Proteome of mouse colonic epithelial cells after epithelial Dhps deletion, with or without Citrobacter rodentium infection

Deoxyhypusine synthase (DHPS) uses spermidine to begin the hypusine modification of the translation factor eIF5A, which is needed for efficient translation of certain mRNAs. Mice with Dhps deleted in the intestinal epithelium (Villin-Cre) and floxed littermate-type controls were left uninfected or infected orally with Citrobacter rodentium, an attaching and effacing mouse pathogen that models enteropathogenic E. coli and causes colitis. Fourteen days later, colonic epithelial cells were released by DTT/EDTA dissociation and their proteins measured.

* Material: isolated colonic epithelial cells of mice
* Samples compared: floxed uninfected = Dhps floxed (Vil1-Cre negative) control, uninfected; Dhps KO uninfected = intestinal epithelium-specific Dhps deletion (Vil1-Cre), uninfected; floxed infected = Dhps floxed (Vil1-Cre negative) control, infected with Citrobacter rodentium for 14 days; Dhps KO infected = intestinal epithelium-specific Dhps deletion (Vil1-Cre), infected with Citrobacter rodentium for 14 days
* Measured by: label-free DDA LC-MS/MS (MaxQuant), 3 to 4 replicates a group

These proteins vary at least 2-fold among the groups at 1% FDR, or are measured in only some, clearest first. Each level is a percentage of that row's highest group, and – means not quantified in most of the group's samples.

{"gene name": "Tgtp1/Tgtp2", "protein name": "T-cell-specific guanine nucleotide triphosphate-binding protein 1", "floxed uninfected": "–", "Dhps KO uninfected": "<1", "floxed infected": 79, "Dhps KO infected": 100}
{"gene name": "Postn", "protein name": "Periostin", "floxed uninfected": 6, "Dhps KO uninfected": 10, "floxed infected": 58, "Dhps KO infected": 100}
{"gene name": "Patj", "protein name": "InaD-like protein", "floxed uninfected": 2, "Dhps KO uninfected": 6, "floxed infected": 3, "Dhps KO infected": 100}
{"gene name": "Hmgcr", "protein name": "3-hydroxy-3-methylglutaryl-coenzyme A reductase", "floxed uninfected": 8, "Dhps KO uninfected": 53, "floxed infected": 67, "Dhps KO infected": 100}
{"gene name": "Dab2ip", "protein name": "Disabled homolog 2-interacting protein", "floxed uninfected": "–", "Dhps KO uninfected": 4, "floxed infected": 5, "Dhps KO infected": 100}
{"gene name": "Adck5", "protein name": "Uncharacterized aarF domain-containing protein kinase 5", "floxed uninfected": 100, "Dhps KO uninfected": 75, "floxed infected": 48, "Dhps KO infected": 7}
{"gene name": "Clca1", "protein name": "Calcium-activated chloride channel regulator 1", "floxed uninfected": 100, "Dhps KO uninfected": 38, "floxed infected": 15, "Dhps KO infected": 6}
{"gene name": "Specc1l", "protein name": "Cytospin-A", "floxed uninfected": 5, "Dhps KO uninfected": 6, "floxed infected": 21, "Dhps KO infected": 100}
{"gene name": "Ces1", "protein name": "Liver carboxylesterase 1", "floxed uninfected": 100, "Dhps KO uninfected": 40, "floxed infected": 77, "Dhps KO infected": 6}
{"gene name": "Xdh", "protein name": "Xanthine dehydrogenase/oxidase", "floxed uninfected": "–", "Dhps KO uninfected": 7, "floxed infected": 23, "Dhps KO infected": 100}
{"gene name": "Aadac", "protein name": "Arylacetamide deacetylase", "floxed uninfected": 86, "Dhps KO uninfected": 100, "floxed infected": 71, "Dhps KO infected": 18}
{"gene name": "Ces1d", "protein name": "Carboxylesterase 1D", "floxed uninfected": 100, "Dhps KO uninfected": 37, "floxed infected": 83, "Dhps KO infected": 11}
{"gene name": "Ces1f", "protein name": "Carboxylesterase 1F", "floxed uninfected": 100, "Dhps KO uninfected": 45, "floxed infected": 68, "Dhps KO infected": 13}
{"gene name": "H2-Aa", "protein name": "H-2 class II histocompatibility antigen, A-B alpha chain", "floxed uninfected": 11, "Dhps KO uninfected": 16, "floxed infected": 93, "Dhps KO infected": 100}
{"gene name": "Otc", "protein name": "Ornithine transcarbamylase, mitochondrial", "floxed uninfected": 100, "Dhps KO uninfected": 43, "floxed infected": 81, "Dhps KO infected": 9}
{"gene name": "Scd2/Scd3/Scd1", "protein name": "Stearoyl-CoA desaturase 2", "floxed uninfected": 8, "Dhps KO uninfected": 40, "floxed infected": 96, "Dhps KO infected": 100}
{"gene name": "Gsdmc2", "protein name": "Gasdermin-C2", "floxed uninfected": 100, "Dhps KO uninfected": 66, "floxed infected": 35, "Dhps KO infected": 8}
{"gene name": "Psmb8", "protein name": "Proteasome subunit beta type-8", "floxed uninfected": 24, "Dhps KO uninfected": 11, "floxed infected": 93, "Dhps KO infected": 100}
{"gene name": "Hao2", "protein name": "2-Hydroxyacid oxidase 2", "floxed uninfected": 100, "Dhps KO uninfected": 92, "floxed infected": 65, "Dhps KO infected": 15}
{"gene name": "Chp2", "protein name": "Calcineurin B homologous protein 2", "floxed uninfected": 96, "Dhps KO uninfected": 100, "floxed infected": 35, "Dhps KO infected": 20}
{"gene name": "Eea1", "protein name": "Early endosome antigen 1", "floxed uninfected": "–", "Dhps KO uninfected": 10, "floxed infected": 68, "Dhps KO infected": 100}
{"gene name": "Rrm1", "protein name": "Ribonucleoside-diphosphate reductase large subunit", "floxed uninfected": 13, "Dhps KO uninfected": 18, "floxed infected": 58, "Dhps KO infected": 100}
{"gene name": "Sord", "protein name": "Sorbitol dehydrogenase", "floxed uninfected": 100, "Dhps KO uninfected": 26, "floxed infected": 41, "Dhps KO infected": 13}
{"gene name": "Klk1", "protein name": "Kallikrein-1", "floxed uninfected": 100, "Dhps KO uninfected": 25, "floxed infected": 59, "Dhps KO infected": 13}
{"gene name": "Mrpl57", "protein name": "Large ribosomal subunit protein mL63", "floxed uninfected": "–", "Dhps KO uninfected": "–", "floxed infected": 12, "Dhps KO infected": 100}
{"gene name": "Ces2a", "protein name": "Pyrethroid hydrolase Ces2a", "floxed uninfected": 100, "Dhps KO uninfected": 42, "floxed infected": 42, "Dhps KO infected": 11}
{"gene name": "Tgm2", "protein name": "Protein-glutamine gamma-glutamyltransferase 2", "floxed uninfected": 15, "Dhps KO uninfected": 15, "floxed infected": 12, "Dhps KO infected": 100}
{"gene name": "Pds5a", "protein name": "Sister chromatid cohesion protein PDS5 homolog A", "floxed uninfected": 72, "Dhps KO uninfected": 100, "floxed infected": 26, "Dhps KO infected": 27}
{"gene name": "Galnt5", "protein name": "Polypeptide N-acetylgalactosaminyltransferase 5", "floxed uninfected": 74, "Dhps KO uninfected": 38, "floxed infected": 100, "Dhps KO infected": 14}
{"gene name": "Gbp2", "protein name": "Guanylate-binding protein 2", "floxed uninfected": 15, "Dhps KO uninfected": 14, "floxed infected": 100, "Dhps KO infected": 91}
{"gene name": "Fahd1", "protein name": "Oxaloacetate tautomerase FAHD1, mitochondrial", "floxed uninfected": 100, "Dhps KO uninfected": 90, "floxed infected": 43, "Dhps KO infected": 17}
{"gene name": "Mlycd", "protein name": "Malonyl-CoA decarboxylase, mitochondrial", "floxed uninfected": 100, "Dhps KO uninfected": 69, "floxed infected": 62, "Dhps KO infected": 13}
{"gene name": "Arhgef10l", "protein name": "Rho guanine nucleotide exchange factor 10-like protein", "floxed uninfected": 14, "Dhps KO uninfected": 35, "floxed infected": 29, "Dhps KO infected": 100}
{"gene name": "Pgap1", "protein name": "GPI inositol-deacylase", "floxed uninfected": 22, "Dhps KO uninfected": 100, "floxed infected": 16, "Dhps KO infected": 71}
{"gene name": "Pm20d1", "protein name": "N-fatty-acyl-amino acid synthase/hydrolase PM20D1", "floxed uninfected": 88, "Dhps KO uninfected": 100, "floxed infected": 55, "Dhps KO infected": 18}
{"gene name": "Wdr5", "protein name": "WD repeat-containing protein 5", "floxed uninfected": 55, "Dhps KO uninfected": 100, "floxed infected": 42, "Dhps KO infected": 17}
{"gene name": "Clps", "protein name": "Colipase", "floxed uninfected": 100, "Dhps KO uninfected": 32, "floxed infected": 15, "Dhps KO infected": "–"}
{"gene name": "Stat1", "protein name": "Signal transducer and activator of transcription 1", "floxed uninfected": 31, "Dhps KO uninfected": 25, "floxed infected": 87, "Dhps KO infected": 100}
{"gene name": "Cox6a1", "protein name": "Cytochrome c oxidase subunit 6A1, mitochondrial", "floxed uninfected": 38, "Dhps KO uninfected": 100, "floxed infected": 16, "Dhps KO infected": 17}
{"gene name": "Slc35d1", "protein name": "Nucleotide sugar transporter SLC35D1", "floxed uninfected": 67, "Dhps KO uninfected": 100, "floxed infected": 32, "Dhps KO infected": 17}
{"gene name": "Abat", "protein name": "4-aminobutyrate aminotransferase, mitochondrial", "floxed uninfected": 100, "Dhps KO uninfected": 63, "floxed infected": 48, "Dhps KO infected": 19}
{"gene name": "Rtn4ip1", "protein name": "NAD(P)H oxidoreductase RTN4IP1, mitochondrial", "floxed uninfected": 100, "Dhps KO uninfected": 98, "floxed infected": 69, "Dhps KO infected": 22}
{"gene name": "Nlrp6", "protein name": "NACHT, LRR and PYD domains-containing protein 6", "floxed uninfected": 98, "Dhps KO uninfected": 26, "floxed infected": 100, "Dhps KO infected": 21}
{"gene name": "Ces2c", "protein name": "Acylcarnitine hydrolase", "floxed uninfected": 100, "Dhps KO uninfected": 71, "floxed infected": 41, "Dhps KO infected": 27}
{"gene name": "Galnt6", "protein name": "Polypeptide N-acetylgalactosaminyltransferase 6", "floxed uninfected": 100, "Dhps KO uninfected": 77, "floxed infected": 84, "Dhps KO infected": 36}
{"gene name": "Pcca", "protein name": "Propionyl-CoA carboxylase alpha chain, mitochondrial", "floxed uninfected": 100, "Dhps KO uninfected": 98, "floxed infected": 69, "Dhps KO infected": 32}
{"gene name": "Syne2", "protein name": "Nesprin-2", "floxed uninfected": 100, "Dhps KO uninfected": 59, "floxed infected": 44, "Dhps KO infected": 23}
{"gene name": "Cbr4", "protein name": "3-oxoacyl-[acyl-carrier-protein] reductase", "floxed uninfected": 100, "Dhps KO uninfected": 88, "floxed infected": 74, "Dhps KO infected": 27}
{"gene name": "Hccs", "protein name": "Holocytochrome c-type synthase", "floxed uninfected": 97, "Dhps KO uninfected": 100, "floxed infected": 30, "Dhps KO infected": 29}
{"gene name": "Prcp", "protein name": "Lysosomal Pro-X carboxypeptidase", "floxed uninfected": 100, "Dhps KO uninfected": 99, "floxed infected": 73, "Dhps KO infected": 25}
{"gene name": "Ggh", "protein name": "Gamma-glutamyl hydrolase", "floxed uninfected": 100, "Dhps KO uninfected": 92, "floxed infected": 27, "Dhps KO infected": 26}
{"gene name": "Bphl", "protein name": "Serine hydrolase BPHL", "floxed uninfected": 100, "Dhps KO uninfected": 73, "floxed infected": 65, "Dhps KO infected": 32}
{"gene name": "Apoa1", "protein name": "Apolipoprotein A-I", "floxed uninfected": 32, "Dhps KO uninfected": 38, "floxed infected": 72, "Dhps KO infected": 100}
{"gene name": "Gusb", "protein name": "Beta-glucuronidase", "floxed uninfected": 35, "Dhps KO uninfected": 100, "floxed infected": 29, "Dhps KO infected": 96}
{"gene name": "Irgm1", "protein name": "Immunity-related GTPase family M protein 1", "floxed uninfected": 52, "Dhps KO uninfected": 35, "floxed infected": 79, "Dhps KO infected": 100}
{"gene name": "Mcm4", "protein name": "DNA replication licensing factor MCM4", "floxed uninfected": 74, "Dhps KO uninfected": 26, "floxed infected": 94, "Dhps KO infected": 100}
{"gene name": "Slc25a35", "protein name": "Solute carrier family 25 member 35", "floxed uninfected": 100, "Dhps KO uninfected": 80, "floxed infected": 83, "Dhps KO infected": 36}
{"gene name": "Aldh1b1", "protein name": "Aldehyde dehydrogenase X, mitochondrial", "floxed uninfected": 100, "Dhps KO uninfected": 55, "floxed infected": 92, "Dhps KO infected": 37}
{"gene name": "Ndufv1", "protein name": "NADH dehydrogenase [ubiquinone] flavoprotein 1, mitochondrial", "floxed uninfected": 100, "Dhps KO uninfected": 94, "floxed infected": 76, "Dhps KO infected": 41}
{"gene name": "Hk2", "protein name": "Hexokinase-2", "floxed uninfected": 32, "Dhps KO uninfected": 63, "floxed infected": 36, "Dhps KO infected": 100}
{"gene name": "Chid1", "protein name": "Chitinase domain-containing protein 1", "floxed uninfected": 100, "Dhps KO uninfected": 89, "floxed infected": 63, "Dhps KO infected": 28}
{"gene name": "Pdia5", "protein name": "Protein disulfide-isomerase A5", "floxed uninfected": 100, "Dhps KO uninfected": 60, "floxed infected": 61, "Dhps KO infected": 38}
{"gene name": "Tmt1b", "protein name": "Thiol S-methyltransferase TMT1B", "floxed uninfected": 100, "Dhps KO uninfected": 63, "floxed infected": 84, "Dhps KO infected": 33}
{"gene name": "Nedd4", "protein name": "E3 ubiquitin-protein ligase NEDD4", "floxed uninfected": 33, "Dhps KO uninfected": 45, "floxed infected": 71, "Dhps KO infected": 100}
{"gene name": "Tfrc", "protein name": "Transferrin receptor protein 1", "floxed uninfected": 42, "Dhps KO uninfected": 35, "floxed infected": 63, "Dhps KO infected": 100}
{"gene name": "Wars1", "protein name": "Tryptophan--tRNA ligase, cytoplasmic", "floxed uninfected": 39, "Dhps KO uninfected": 35, "floxed infected": 81, "Dhps KO infected": 100}
{"gene name": "Dpep1", "protein name": "Dipeptidase 1", "floxed uninfected": 100, "Dhps KO uninfected": 63, "floxed infected": 48, "Dhps KO infected": 32}
{"gene name": "Fech", "protein name": "Ferrochelatase, mitochondrial", "floxed uninfected": 72, "Dhps KO uninfected": 100, "floxed infected": 62, "Dhps KO infected": 36}
{"gene name": "Vwa8", "protein name": "von Willebrand factor A domain-containing protein 8", "floxed uninfected": 100, "Dhps KO uninfected": 93, "floxed infected": 61, "Dhps KO infected": 45}
{"gene name": "Clcn2", "protein name": "Chloride channel protein 2", "floxed uninfected": 67, "Dhps KO uninfected": 100, "floxed infected": 33, "Dhps KO infected": 47}
{"gene name": "Agr2", "protein name": "Anterior gradient protein 2 homolog", "floxed uninfected": 100, "Dhps KO uninfected": 58, "floxed infected": 71, "Dhps KO infected": 38}
{"gene name": "Acss1", "protein name": "Acetyl-coenzyme A synthetase 2-like, mitochondrial", "floxed uninfected": 100, "Dhps KO uninfected": 75, "floxed infected": 57, "Dhps KO infected": 39}
{"gene name": "Oxsm", "protein name": "3-oxoacyl-[acyl-carrier-protein] synthase, mitochondrial", "floxed uninfected": 41, "Dhps KO uninfected": 61, "floxed infected": 100, "Dhps KO infected": 94}
{"gene name": "Galnt10", "protein name": "Polypeptide N-acetylgalactosaminyltransferase 10", "floxed uninfected": 100, "Dhps KO uninfected": 67, "floxed infected": 89, "Dhps KO infected": 35}
{"gene name": "H2-D1/H2-L", "protein name": "H-2 class I histocompatibility antigen, D-B alpha chain", "floxed uninfected": 63, "Dhps KO uninfected": 40, "floxed infected": 93, "Dhps KO infected": 100}
{"gene name": "Ctse", "protein name": "Cathepsin E", "floxed uninfected": 89, "Dhps KO uninfected": 100, "floxed infected": 34, "Dhps KO infected": 40}
{"gene name": "Sdha", "protein name": "Succinate dehydrogenase [ubiquinone] flavoprotein subunit, mitochondrial", "floxed uninfected": 100, "Dhps KO uninfected": 99, "floxed infected": 80, "Dhps KO infected": 49}
{"gene name": "Vwa5a", "protein name": "von Willebrand factor A domain-containing protein 5A", "floxed uninfected": 52, "Dhps KO uninfected": 38, "floxed infected": 69, "Dhps KO infected": 100}
{"gene name": "Tst", "protein name": "Thiosulfate sulfurtransferase", "floxed uninfected": 100, "Dhps KO uninfected": 84, "floxed infected": 75, "Dhps KO infected": 46}
{"gene name": "Tor1aip2", "protein name": "Torsin-1A-interacting protein 2", "floxed uninfected": 74, "Dhps KO uninfected": 100, "floxed infected": 37, "Dhps KO infected": 49}
{"gene name": "Psmb5", "protein name": "Proteasome subunit beta type-5", "floxed uninfected": 100, "Dhps KO uninfected": 83, "floxed infected": 46, "Dhps KO infected": 36}
{"gene name": "Xpo1", "protein name": "Exportin-1", "floxed uninfected": 44, "Dhps KO uninfected": 50, "floxed infected": 84, "Dhps KO infected": 100}
{"gene name": "B4galnt1", "protein name": "Beta-1,4 N-acetylgalactosaminyltransferase 1", "floxed uninfected": 83, "Dhps KO uninfected": 55, "floxed infected": 100, "Dhps KO infected": 37}
{"gene name": "Mboat1", "protein name": "Membrane-bound glycerophospholipid O-acyltransferase 1", "floxed uninfected": 57, "Dhps KO uninfected": 98, "floxed infected": 39, "Dhps KO infected": 100}
{"gene name": "Acp5", "protein name": "Tartrate-resistant acid phosphatase type 5", "floxed uninfected": 100, "Dhps KO uninfected": 77, "floxed infected": 72, "Dhps KO infected": 38}
{"gene name": "Eif4g1", "protein name": "Eukaryotic translation initiation factor 4 gamma 1", "floxed uninfected": 46, "Dhps KO uninfected": 51, "floxed infected": 73, "Dhps KO infected": 100}
{"gene name": "Acaa2", "protein name": "3-ketoacyl-CoA thiolase, mitochondrial", "floxed uninfected": 100, "Dhps KO uninfected": 71, "floxed infected": 84, "Dhps KO infected": 43}
{"gene name": "Anxa1", "protein name": "Annexin A1", "floxed uninfected": 39, "Dhps KO uninfected": 73, "floxed infected": 42, "Dhps KO infected": 100}
{"gene name": "Hsd3b3/Hsd3b6", "protein name": "3 beta-hydroxysteroid dehydrogenase/Delta 5-->4-isomerase type 3", "floxed uninfected": 100, "Dhps KO uninfected": 68, "floxed infected": 82, "Dhps KO infected": 42}
{"gene name": "Gcnt3", "protein name": "Beta-1,3-galactosyl-O-glycosyl-glycoprotein beta-1,6-N-acetylglucosaminyltransferase 3", "floxed uninfected": 100, "Dhps KO uninfected": 54, "floxed infected": 99, "Dhps KO infected": 44}
{"gene name": "Myo1e", "protein name": "Unconventional myosin-Ie", "floxed uninfected": 66, "Dhps KO uninfected": 67, "floxed infected": 39, "Dhps KO infected": 100}
{"gene name": "Oat", "protein name": "Ornithine aminotransferase, mitochondrial", "floxed uninfected": 100, "Dhps KO uninfected": 55, "floxed infected": 99, "Dhps KO infected": 43}
{"gene name": "Tmed3", "protein name": "Transmembrane emp24 domain-containing protein 3", "floxed uninfected": 100, "Dhps KO uninfected": 72, "floxed infected": 95, "Dhps KO infected": 42}
{"gene name": "Oas2", "protein name": "2'-5'-oligoadenylate synthase 2", "floxed uninfected": 100, "Dhps KO uninfected": 42, "floxed infected": "–", "Dhps KO infected": "–"}
{"gene name": "Kpna2", "protein name": "Importin subunit alpha-1", "floxed uninfected": 41, "Dhps KO uninfected": 43, "floxed infected": 100, "Dhps KO infected": 82}
{"gene name": "Eif2s2", "protein name": "Eukaryotic translation initiation factor 2 subunit 2", "floxed uninfected": 45, "Dhps KO uninfected": 45, "floxed infected": 86, "Dhps KO infected": 100}
{"gene name": "Aldh2", "protein name": "Aldehyde dehydrogenase, mitochondrial", "floxed uninfected": 100, "Dhps KO uninfected": 81, "floxed infected": 56, "Dhps KO infected": 47}
{"gene name": "Ivd", "protein name": "Isovaleryl-CoA dehydrogenase, mitochondrial", "floxed uninfected": 100, "Dhps KO uninfected": 64, "floxed infected": 85, "Dhps KO infected": 42}
{"gene name": "Tnpo1", "protein name": "Transportin-1", "floxed uninfected": 44, "Dhps KO uninfected": 49, "floxed infected": 72, "Dhps KO infected": 100}
{"gene name": "Ctsa", "protein name": "Lysosomal protective protein", "floxed uninfected": 100, "Dhps KO uninfected": 79, "floxed infected": 55, "Dhps KO infected": 48}
{"gene name": "Pccb", "protein name": "Propionyl-CoA carboxylase beta chain, mitochondrial", "floxed uninfected": 100, "Dhps KO uninfected": 84, "floxed infected": 66, "Dhps KO infected": 44}
{"gene name": "Tgoln1/Tgoln2", "protein name": "Trans-Golgi network integral membrane protein 1", "floxed uninfected": 100, "Dhps KO uninfected": 73, "floxed infected": 91, "Dhps KO infected": 45}
{"gene name": "Eif3a", "protein name": "Eukaryotic translation initiation factor 3 subunit A", "floxed uninfected": 46, "Dhps KO uninfected": 55, "floxed infected": 77, "Dhps KO infected": 100}
{"gene name": "Ugt2a3/Ugt2a1/Ugt2a2", "protein name": "UDP-glucuronosyltransferase 2A3", "floxed uninfected": 100, "Dhps KO uninfected": 86, "floxed infected": 74, "Dhps KO infected": 48}
{"gene name": "Entpd5", "protein name": "Ectonucleoside triphosphate diphosphohydrolase 5", "floxed uninfected": 100, "Dhps KO uninfected": 77, "floxed infected": 89, "Dhps KO infected": 46}
{"gene name": "Serpinb5", "protein name": "Serpin B5", "floxed uninfected": 46, "Dhps KO uninfected": 62, "floxed infected": 59, "Dhps KO infected": 100}
{"gene name": "Rangap1", "protein name": "Ran GTPase-activating protein 1", "floxed uninfected": 47, "Dhps KO uninfected": 48, "floxed infected": 76, "Dhps KO infected": 100}
{"gene name": "FAM120A", "protein name": "Constitutive coactivator of PPAR-gamma-like protein 1", "floxed uninfected": 62, "Dhps KO uninfected": 50, "floxed infected": 100, "Dhps KO infected": 81}
{"gene name": "Bcat2", "protein name": "Branched-chain-amino-acid aminotransferase, mitochondrial", "floxed uninfected": 100, "Dhps KO uninfected": 69, "floxed infected": 88, "Dhps KO infected": 46}
{"gene name": "Ndufb4", "protein name": "NADH dehydrogenase [ubiquinone] 1 beta subcomplex subunit 4", "floxed uninfected": 100, "Dhps KO uninfected": 90, "floxed infected": 73, "Dhps KO infected": 47}
{"gene name": "Nolc1", "protein name": "Nucleolar and coiled-body phosphoprotein 1", "floxed uninfected": 49, "Dhps KO uninfected": 60, "floxed infected": 95, "Dhps KO infected": 100}
{"gene name": "Txndc5", "protein name": "Thioredoxin domain-containing protein 5", "floxed uninfected": 100, "Dhps KO uninfected": 63, "floxed infected": 79, "Dhps KO infected": 50}
{"gene name": "Rps15", "protein name": "Small ribosomal subunit protein uS19", "floxed uninfected": 50, "Dhps KO uninfected": 52, "floxed infected": 100, "Dhps KO infected": 87}

Interferon-inducible proteins (Tgtp1/2, Gbp2, Irgm1, the immunoproteasome subunit Psmb8 and the MHC class II chain H2-Aa) are high in both infected groups, while the goblet-cell protein Clca1 falls with infection. Carboxylesterases (Ces1, Ces1d, Ces1f, Ces2a) and ornithine transcarbamylase are lower in Dhps-deleted cells and lowest in infected Dhps-deleted cells, where periostin and xanthine dehydrogenase peak. Dissociated epithelial preparations can carry some non-epithelial cells, and periostin in particular is mainly a stromal protein.